# A targeted panel of metabolic enzymes in human TIG-3 fibroblasts and their immortalized, Myc- and Ras-transformed derivatives

TIG-3 are normal human diploid fibroblasts. Here they were compared with a derived line immortalized by hTERT together with SV40 large and small T antigens, which disable p53, Rb and PP2A. Two further lines were transformed from it, one by c-Myc and one by oncogenic H-RAS G12V. A small set of metabolic enzymes was quantified by targeted MRM against heavy-labelled recombinant protein standards.

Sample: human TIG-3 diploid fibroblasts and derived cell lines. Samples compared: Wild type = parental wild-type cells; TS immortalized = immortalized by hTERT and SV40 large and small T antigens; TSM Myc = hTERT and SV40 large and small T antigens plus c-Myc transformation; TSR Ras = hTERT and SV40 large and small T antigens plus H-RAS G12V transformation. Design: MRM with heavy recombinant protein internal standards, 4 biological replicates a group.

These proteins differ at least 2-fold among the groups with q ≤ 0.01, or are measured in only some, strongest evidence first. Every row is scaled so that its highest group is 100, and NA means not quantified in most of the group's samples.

| gene | description | Wild type | TS immortalized | TSM Myc | TSR Ras |
| --- | --- | --- | --- | --- | --- |
| BLVRB | Flavin reductase (NADPH) | 100 | 77 | 28 | 60 |
| FADS2 | Acyl-CoA 6-desaturase | 76 | 100 | 31 | 84 |
| RRM1 | Ribonucleoside-diphosphate reductase large subunit | 40 | 100 | 91 | 90 |
| AKR1B1 | Aldo-keto reductase family 1 member B1 | 100 | 79 | 60 | 42 |
| PPA1 | Inorganic pyrophosphatase | 44 | 49 | 100 | 73 |

RRM1, the large subunit of ribonucleotide reductase that makes deoxynucleotides for DNA replication, is lowest in the parental fibroblasts and two- to two-and-a-half-fold higher in all derived lines, fitting their faster proliferation. BLVRB and AKR1B1 are highest in the parental cells, and FADS2 is lowest in the Myc line. Each derived population is a single engineered line, so some differences may reflect clonal history as well as the introduced genes.